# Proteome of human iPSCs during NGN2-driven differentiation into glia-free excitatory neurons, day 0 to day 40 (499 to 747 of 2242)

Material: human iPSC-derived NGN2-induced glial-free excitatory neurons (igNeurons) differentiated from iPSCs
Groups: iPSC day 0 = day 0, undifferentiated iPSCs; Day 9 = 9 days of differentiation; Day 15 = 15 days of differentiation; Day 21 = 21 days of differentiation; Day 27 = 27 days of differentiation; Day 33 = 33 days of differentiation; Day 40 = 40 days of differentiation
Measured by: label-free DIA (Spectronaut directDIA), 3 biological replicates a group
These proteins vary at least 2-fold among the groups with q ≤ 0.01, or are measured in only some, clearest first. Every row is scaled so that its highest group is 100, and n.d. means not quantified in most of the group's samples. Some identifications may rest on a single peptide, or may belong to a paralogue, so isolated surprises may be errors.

gene,description,iPSC day 0,Day 9,Day 15,Day 21,Day 27,Day 33,Day 40
DSG2,Desmoglein-2,100,20,5,n.d.,n.d.,n.d.,n.d.
AASS,"Alpha-aminoadipic semialdehyde synthase, mitochondrial",100,27,19,11,10,7,6
NOSIP,Nitric oxide synthase-interacting protein,100,36,31,22,15,13,9
RPS5,Small ribosomal subunit protein uS7,100,31,24,25,25,21,19
SF3B3,Splicing factor 3B subunit 3,100,57,48,38,30,23,20
BTF3,Transcription factor BTF3,100,20,15,15,14,13,13
DNAJC11,DnaJ homolog subfamily C member 11,15,30,48,61,76,80,100
CHGA,Chromogranin-A,n.d.,100,60,28,17,15,10
LUC7L,Putative RNA-binding protein Luc7-like 1,100,33,35,22,15,12,11
DNM1,Dynamin-1,15,45,61,75,88,84,100
KIDINS220,Kinase D-interacting substrate of 220 kDa,16,51,78,100,91,95,94
CDC123,Translation initiation factor eIF2 assembly protein,100,8,10,9,11,6,7
NSUN5,28S rRNA (cytosine-C(5))-methyltransferase,100,13,9,6,8,5,6
LTA4H,Leukotriene A-4 hydrolase,100,44,33,26,23,18,18
RPS20,Small ribosomal subunit protein uS10,100,32,27,26,27,25,25
LRRC57,Leucine-rich repeat-containing protein 57,14,56,63,68,77,89,100
ARFGEF3,Brefeldin A-inhibited guanine nucleotide-exchange protein 3,19,48,87,96,92,91,100
PCCA,"Propionyl-CoA carboxylase alpha chain, mitochondrial",18,62,60,60,65,77,100
RPSA,Small ribosomal subunit protein uS2,100,34,29,28,29,23,23
MPZL1,Myelin protein zero-like protein 1,12,43,64,79,81,90,100
PIP4P1,"Type 1 phosphatidylinositol 4,5-bisphosphate 4-phosphatase",18,58,82,98,100,98,84
DDX42,ATP-dependent RNA helicase DDX42,100,48,40,28,26,18,16
FECH,"Ferrochelatase, mitochondrial",17,39,57,71,77,90,100
RPLP0,Large ribosomal subunit protein uL10,100,27,20,19,19,20,18
GTF2I,General transcription factor II-I,100,39,36,26,25,18,17
TRPV2,Transient receptor potential cation channel subfamily V member 2,n.d.,11,22,34,52,73,100
FADS2,Acyl-CoA 6-desaturase,100,24,18,20,19,12,13
APMAP,Adipocyte plasma membrane-associated protein,22,100,76,71,67,59,63
PDLIM7,PDZ and LIM domain protein 7,100,5,n.d.,3,3,7,n.d.
EEF1D,Elongation factor 1-delta,100,29,23,25,24,23,21
NUP188,Nucleoporin NUP188,100,36,30,27,25,18,16
DLGAP4,Disks large-associated protein 4,21,97,100,92,89,90,87
MEAK7,MTOR-associated protein MEAK7,18,58,79,100,89,88,88
NECTIN1,Nectin-1,13,19,30,49,61,67,100
EHD3,EH domain-containing protein 3,10,12,25,51,47,72,100
ACOT7,Cytosolic acyl coenzyme A thioester hydrolase,21,46,68,81,88,98,100
NDUFS1,"NADH-ubiquinone oxidoreductase 75 kDa subunit, mitochondrial",24,48,59,68,80,93,100
NTM,Neurotrimin,n.d.,7,47,69,99,100,98
AGAP3,"Arf-GAP with GTPase, ANK repeat and PH domain-containing protein 3",12,86,97,100,96,89,83
SYT17,Synaptotagmin-17,n.d.,12,27,43,81,89,100
CMAS,N-acylneuraminate cytidylyltransferase,21,82,100,93,84,87,85
RPL6,Large ribosomal subunit protein eL6,100,17,12,12,12,11,16
HMBS,Porphobilinogen deaminase,100,26,10,10,12,8,11
PLD3,5'-3' exonuclease PLD3,19,65,71,100,93,77,62
VPS13C,Intermembrane lipid transfer protein VPS13C,13,98,97,58,93,97,100
KRT18,"Keratin, type I cytoskeletal 18",100,13,14,14,17,26,23
AASDHPPT,L-aminoadipate-semialdehyde dehydrogenase-phosphopantetheinyl transferase,16,69,80,90,96,100,97
RPL7,Large ribosomal subunit protein uL30,100,35,31,29,28,26,24
ARL6IP5,PRA1 family protein 3,16,72,56,91,98,97,100
RFC4,Replication factor C subunit 4,100,10,8,n.d.,n.d.,n.d.,n.d.
RAB6A,Ras-related protein Rab-6A,21,100,91,91,79,80,78
RPL3,Large ribosomal subunit protein uL3,100,25,21,22,22,18,18
THSD7B,Thrombospondin type-1 domain-containing protein 7B,n.d.,100,86,52,30,24,16
GNL3,Guanine nucleotide-binding protein-like 3,100,21,13,9,13,17,10
STXBP2,Syntaxin-binding protein 2,18,32,51,67,75,83,100
RPL8,Large ribosomal subunit protein uL2,100,17,13,10,11,12,15
SRRM2,Serine/arginine repetitive matrix protein 2,100,13,11,11,10,8,7
RPL5,Large ribosomal subunit protein uL18,100,29,22,19,20,15,18
DYNLT3,Dynein light chain Tctex-type 3,n.d.,9,22,31,56,61,100
ALDH2,"Aldehyde dehydrogenase, mitochondrial",21,45,61,63,78,88,100
RAB35,Ras-related protein Rab-35,19,48,63,72,81,94,100
APC,Adenomatous polyposis coli protein,14,35,45,72,93,90,100
RAPH1,Ras-associated and pleckstrin homology domains-containing protein 1,13,58,92,100,93,99,100
RPL36A,Large ribosomal subunit protein eL42,100,32,24,23,18,18,14
SPTBN2,"Spectrin beta chain, non-erythrocytic 2",19,100,90,84,88,84,94
ZMYM2,Zinc finger MYM-type protein 2,100,46,42,26,13,15,8
TPPP,Tubulin polymerization-promoting protein,n.d.,33,54,63,74,82,100
NOLC1,Nucleolar and coiled-body phosphoprotein 1,100,10,29,16,1,7,n.d.
RBBP7,Histone-binding protein RBBP7,100,37,30,24,24,20,19
EXOSC2,Exosome complex component RRP4,100,32,19,17,16,10,13
RABGAP1,Rab GTPase-activating protein 1,21,78,99,100,93,95,81
RPL4,Large ribosomal subunit protein uL4,100,31,26,24,23,18,18
RPS9,Small ribosomal subunit protein uS4,100,30,29,28,27,22,21
NDUFA9,"NADH dehydrogenase [ubiquinone] 1 alpha subcomplex subunit 9, mitochondrial",21,39,48,57,70,83,100
RAB13,Ras-related protein Rab-13,100,2,n.d.,n.d.,n.d.,n.d.,n.d.
GNS,N-acetylglucosamine-6-sulfatase,17,100,83,89,76,65,55
FMNL2,Formin-like protein 2,10,100,87,77,66,65,60
XRCC6,X-ray repair cross-complementing protein 6,100,50,42,33,29,26,24
SMARCC2,SWI/SNF complex subunit SMARCC2,12,79,100,68,46,31,20
PCM1,Pericentriolar material 1 protein,100,12,15,17,15,7,8
ZWILCH,Protein zwilch homolog,100,7,5,n.d.,n.d.,n.d.,n.d.
PLBD2,Putative phospholipase B-like 2,20,100,75,84,89,97,82
RCOR2,REST corepressor 2,100,53,34,18,6,n.d.,n.d.
ATAD1,Outer mitochondrial transmembrane helix translocase,17,55,49,61,75,89,100
VAT1,Synaptic vesicle membrane protein VAT-1 homolog,20,82,83,79,84,91,100
PDPK1,3-phosphoinositide-dependent protein kinase 1,14,100,83,69,64,58,63
ATP12A,Potassium-transporting ATPase alpha chain 2,6,36,58,60,68,86,100
HMGCS1,"Hydroxymethylglutaryl-CoA synthase, cytoplasmic",100,16,17,22,23,18,15
PELP1,"Proline-, glutamic acid- and leucine-rich protein 1",100,56,51,36,28,23,19
ARHGEF12,Rho guanine nucleotide exchange factor 12,15,44,92,100,86,73,70
DYNLL2,"Dynein light chain 2, cytoplasmic",16,58,63,77,76,100,84
APBA1,Amyloid-beta A4 precursor protein-binding family A member 1,n.d.,18,45,70,88,90,100
PLCB3,"1-phosphatidylinositol 4,5-bisphosphate phosphodiesterase beta-3",100,n.d.,7,7,n.d.,10,2
MFGE8,Lactadherin,100,31,28,24,20,18,15
RAB5B,Ras-related protein Rab-5B,19,88,87,100,95,99,99
TRIM28,Transcription intermediary factor 1-beta,100,44,34,28,22,18,18
RANBP2,E3 SUMO-protein ligase RanBP2,100,35,33,27,23,20,16
PITPNC1,Cytoplasmic phosphatidylinositol transfer protein 1,14,15,26,41,64,82,100
AGK,"Acylglycerol kinase, mitochondrial",20,50,69,73,78,89,100
CD2AP,CD2-associated protein,100,15,15,6,n.d.,13,16
XPR1,Solute carrier family 53 member 1,18,33,60,81,100,87,94
RPS6,Small ribosomal subunit protein eS6,100,24,22,22,19,16,16
DYNC1I2,Cytoplasmic dynein 1 intermediate chain 2,22,83,100,93,78,67,66
IQSEC1,IQ motif and SEC7 domain-containing protein 1,15,60,79,89,100,99,97
COL6A1,Collagen alpha-1(VI) chain,17,100,74,78,68,57,56
SNRPD3,Small nuclear ribonucleoprotein Sm D3,100,65,48,38,34,27,24
NUP93,Nuclear pore complex protein Nup93,100,39,23,20,21,19,18
EML1,Echinoderm microtubule-associated protein-like 1,14,39,57,83,100,99,95
PTPN1,Tyrosine-protein phosphatase non-receptor type 1,22,56,69,88,100,95,99
SDR39U1,Epimerase family protein SDR39U1,12,29,50,63,68,78,100
LGALSL,Galectin-related protein,21,28,69,94,96,95,100
P3H1,Prolyl 3-hydroxylase 1,100,27,16,7,7,12,10
CALD1,Caldesmon,100,1,n.d.,n.d.,n.d.,n.d.,n.d.
RPS24,Small ribosomal subunit protein eS24,100,25,21,18,13,13,12
FH,"Fumarate hydratase, mitochondrial",27,50,62,60,73,84,100
HP1BP3,Heterochromatin protein 1-binding protein 3,13,67,100,80,57,53,42
DNM3,Dynamin-3,8,19,51,70,86,89,100
CDH13,Cadherin-13,n.d.,11,49,69,77,100,88
NUP160,Nuclear pore complex protein Nup160,100,42,38,27,27,21,18
NDUFV1,"NADH dehydrogenase [ubiquinone] flavoprotein 1, mitochondrial",26,45,57,65,80,93,100
PRDX5,"Peroxiredoxin-5, mitochondrial",23,78,71,80,86,90,100
NRXN2,Neurexin-2,n.d.,18,36,57,72,76,100
RPL14,Large ribosomal subunit protein eL14,100,28,23,21,18,18,18
CRIP2,Cysteine-rich protein 2,n.d.,33,62,83,91,95,100
KIF21B,Kinesin-like protein KIF21B,9,88,100,95,84,68,70
MPP2,MAGUK p55 subfamily member 2,13,61,60,71,77,81,100
RPL24,Large ribosomal subunit protein eL24,100,33,25,21,19,15,12
ARHGAP21,Rho GTPase-activating protein 21,17,66,100,90,87,76,69
UBAP2,Ubiquitin-associated protein 2,100,27,24,21,20,19,14
COMMD3,COMM domain-containing protein 3,14,100,83,74,87,82,84
HCFC1,Host cell factor 1,100,46,43,37,26,21,19
GLIPR2,Golgi-associated plant pathogenesis-related protein 1,6,100,66,56,51,54,60
SLC29A1,Equilibrative nucleoside transporter 1,100,27,22,20,13,19,14
POU2F1,"POU domain, class 2, transcription factor 1",100,39,32,24,20,13,15
SARS1,"Serine--tRNA ligase, cytoplasmic",24,100,77,67,61,52,52
GJA1,Gap junction alpha-1 protein,100,9,6,n.d.,n.d.,n.d.,n.d.
MTA2,Metastasis-associated protein MTA2,100,53,47,35,29,23,21
RAN,GTP-binding nuclear protein Ran,100,45,39,32,30,28,27
MAT2B,Methionine adenosyltransferase 2 subunit beta,100,39,23,20,21,23,25
APEX1,DNA repair nuclease/redox regulator APEX1,100,75,58,42,34,27,26
THOC2,THO complex subunit 2,100,28,28,23,23,18,16
SFXN1,Sideroflexin-1,19,53,55,58,67,86,100
RPL35,Large ribosomal subunit protein uL29,100,34,20,23,17,19,13
XIRP2,Xin actin-binding repeat-containing protein 2,13,97,100,67,48,56,40
DNMT1,DNA (cytosine-5)-methyltransferase 1,100,9,9,8,6,7,7
U2SURP,U2 snRNP-associated SURP motif-containing protein,100,43,32,26,23,20,19
USP39,Ubiquitin carboxyl-terminal hydrolase 39,100,57,52,34,33,21,14
FAR1,Fatty acyl-CoA reductase 1,100,10,14,12,13,23,19
ASTN1,Astrotactin-1,8,13,43,59,62,85,100
SRC,Proto-oncogene tyrosine-protein kinase Src,19,79,90,97,96,100,89
PSPH,Phosphoserine phosphatase,100,55,25,18,12,15,12
RPL23,Large ribosomal subunit protein uL14,100,29,26,21,20,20,17
ASMTL,Probable bifunctional dTTP/UTP pyrophosphatase/methyltransferase protein,19,55,70,65,80,85,100
PPP1R21,Protein phosphatase 1 regulatory subunit 21,18,88,100,92,92,96,99
DYNC1LI2,Cytoplasmic dynein 1 light intermediate chain 2,22,87,92,92,91,100,99
RPL32,Large ribosomal subunit protein eL32,100,21,12,14,13,11,10
NLE1,Notchless protein homolog 1,100,25,25,25,17,20,23
RPL9,Large ribosomal subunit protein uL6,100,28,24,28,26,22,19
HDGF,Hepatoma-derived growth factor,100,65,62,48,36,30,25
U2AF2,Splicing factor U2AF 65 kDa subunit,100,60,48,35,33,25,22
EEF1A1,Elongation factor 1-alpha 1,100,33,26,25,28,20,14
AHCY,Adenosylhomocysteinase,100,49,37,33,31,30,26
FIP1L1,Pre-mRNA 3'-end-processing factor FIP1,100,44,53,25,11,26,18
KDM1A,Lysine-specific histone demethylase 1A,100,59,49,35,27,25,22
DPF2,Zinc finger protein ubi-d4,100,54,35,26,26,16,14
RAB4A,Ras-related protein Rab-4A,13,38,40,50,76,87,100
NOC4L,Nucleolar complex protein 4 homolog,100,16,9,7,n.d.,n.d.,n.d.
RAB1A,Ras-related protein Rab-1A,18,54,77,85,78,100,99
GTF3C5,General transcription factor 3C polypeptide 5,100,39,30,17,15,13,n.d.
THY1,Thy-1 membrane glycoprotein,25,20,26,35,52,75,100
RAB10,Ras-related protein Rab-10,20,58,68,77,92,91,100
EXOSC8,Exosome complex component RRP43,100,35,28,18,11,14,9
NOP9,Nucleolar protein 9,100,45,27,22,17,9,9
HSPBP1,Hsp70-binding protein 1,100,26,16,24,27,25,29
RAI14,Ankycorbin,23,100,92,66,29,19,13
CPVL,Probable serine carboxypeptidase CPVL,84,100,56,28,18,5,n.d.
DHX57,Putative ATP-dependent RNA helicase DHX57,100,25,n.d.,26,17,n.d.,n.d.
ARSB,Arylsulfatase B,21,65,87,84,86,86,100
RPS4X,"Small ribosomal subunit protein eS4, X isoform",100,37,32,30,30,26,24
PDXK,Pyridoxal kinase,27,28,42,54,65,81,100
LINGO1,Leucine-rich repeat and immunoglobulin-like domain-containing nogo receptor-interacting protein 1,9,85,75,100,89,78,73
PDE4B,"3',5'-cyclic-AMP phosphodiesterase 4B",n.d.,7,25,59,75,83,100
ENO1,Alpha-enolase,100,42,34,29,31,34,35
NT5C2,Cytosolic purine 5'-nucleotidase,24,82,100,97,97,84,67
OGDHL,"2-oxoglutarate dehydrogenase-like, mitochondrial",8,9,28,21,26,50,100
RNF114,E3 ubiquitin-protein ligase RNF114,100,22,13,19,21,16,19
AP3S1,AP-3 complex subunit sigma-1,24,75,98,100,99,85,83
TBCB,Tubulin-folding cofactor B,25,81,88,99,100,86,84
EEF2,Elongation factor 2,100,32,31,30,31,28,29
MAGED2,Melanoma-associated antigen D2,100,22,26,21,22,20,21
CNP,"2',3'-cyclic-nucleotide 3'-phosphodiesterase",26,36,69,77,87,93,100
NADK2,"NAD kinase 2, mitochondrial",17,51,83,85,84,81,100
AMPH,Amphiphysin,18,21,39,51,65,79,100
ABCE1,ATP-binding cassette sub-family E member 1,100,23,14,17,24,22,26
PPP1R12A,Protein phosphatase 1 regulatory subunit 12A,100,31,33,27,23,20,22
TRIM71,E3 ubiquitin-protein ligase TRIM71,100,76,60,43,32,25,23
TMEM30A,Cell cycle control protein 50A,11,66,100,77,58,80,55
PABPC1,Polyadenylate-binding protein 1,100,22,18,22,23,22,28
UCHL1,Ubiquitin carboxyl-terminal hydrolase isozyme L1,25,79,83,89,100,94,89
PRPF8,Pre-mRNA-processing-splicing factor 8,100,56,50,40,32,27,23
NAGA,Alpha-N-acetylgalactosaminidase,12,95,100,94,88,89,89
SEPHS1,"Selenide, water dikinase 1",100,33,25,22,16,16,10
HNRNPUL2,Heterogeneous nuclear ribonucleoprotein U-like protein 2,17,78,100,76,55,52,41
ARFIP1,Arfaptin-1,100,22,19,18,11,13,15
PRDX2,Peroxiredoxin-2,30,75,98,97,100,95,96
SAE1,SUMO-activating enzyme subunit 1,100,71,59,43,35,28,24
ENDOD1,Endonuclease domain-containing 1 protein,n.d.,18,42,68,80,84,100
DLD,"Dihydrolipoyl dehydrogenase, mitochondrial",22,52,65,69,75,81,100
SRM,Spermidine synthase,100,58,49,46,38,30,24
BMS1,Ribosome biogenesis protein BMS1 homolog,100,10,17,7,7,14,n.d.
CADM2,Cell adhesion molecule 2,n.d.,19,34,61,77,90,100
PFN1,Profilin-1,100,58,35,29,25,25,22
NUDT5,ADP-sugar pyrophosphatase,100,68,55,42,27,26,22
CCAR2,Cell cycle and apoptosis regulator protein 2,100,57,52,45,36,28,23
NDUFS2,"NADH dehydrogenase [ubiquinone] iron-sulfur protein 2, mitochondrial",26,50,57,65,78,81,100
YWHAG,14-3-3 protein gamma,16,66,61,90,99,100,100
KIF2A,Kinesin-like protein KIF2A,27,37,64,72,81,93,100
ABCF2,ATP-binding cassette sub-family F member 2,100,23,15,20,16,12,22
RPS3A,Small ribosomal subunit protein eS1,100,33,24,24,26,26,23
PUF60,Poly(U)-binding-splicing factor PUF60,100,65,50,42,32,31,24
RANBP1,Ran-specific GTPase-activating protein,100,41,31,32,29,30,25
NDUFS8,"NADH dehydrogenase [ubiquinone] iron-sulfur protein 8, mitochondrial",21,52,49,62,75,85,100
PIK3C2A,Phosphatidylinositol 4-phosphate 3-kinase C2 domain-containing subunit alpha,100,8,9,n.d.,n.d.,n.d.,n.d.
HADH,"Hydroxyacyl-coenzyme A dehydrogenase, mitochondrial",12,94,100,73,48,73,37
NIT2,Omega-amidase NIT2,27,78,82,78,82,91,100
MGST3,"Glutathione S-transferase 3, mitochondrial",16,38,58,73,78,87,100
SIRT3,"NAD-dependent protein deacetylase sirtuin-3, mitochondrial",17,23,33,47,62,75,100
H1-4,Histone H1.4,100,15,13,10,10,13,10
FDFT1,Squalene synthase,100,31,18,23,25,19,24
NPM3,Nucleoplasmin-3,100,14,10,9,n.d.,n.d.,n.d.
ACVR1B,Activin receptor type-1B,13,64,94,100,100,80,80
TPM2,Tropomyosin beta chain,100,61,n.d.,6,n.d.,n.d.,n.d.
DUSP3,Dual specificity protein phosphatase 3,11,77,50,59,92,100,98
RBM39,RNA-binding protein 39,100,59,51,36,32,28,22
TUBB8,Tubulin beta-8 chain,10,49,83,81,94,100,86
UROD,Uroporphyrinogen decarboxylase,100,48,15,16,4,11,7
PALM2AKAP2,PALM2-AKAP2 fusion protein,17,33,50,60,76,88,100
GBA1,Lysosomal acid glucosylceramidase,20,74,94,95,98,95,100
KRT19,"Keratin, type I cytoskeletal 19",100,10,10,n.d.,n.d.,26,n.d.
INPP5F,Phosphatidylinositide phosphatase SAC2,15,90,90,100,98,97,97
FAM241B,Protein FAM241B,20,80,67,100,85,98,77
PANK4,4'-phosphopantetheine phosphatase,24,62,83,98,92,100,97
EIF3F,Eukaryotic translation initiation factor 3 subunit F,100,38,30,28,28,23,26
ACP2,Lysosomal acid phosphatase,19,84,89,93,100,96,87
DBN1,Drebrin,24,100,93,79,76,67,55
PDCD11,Protein RRP5 homolog,100,22,30,15,17,13,9
S100A10,Protein S100-A10,9,94,46,100,89,100,99
AK4,"Adenylate kinase 4, mitochondrial",100,23,18,28,33,44,53
SYT2,Synaptotagmin-2,10,12,28,48,76,82,100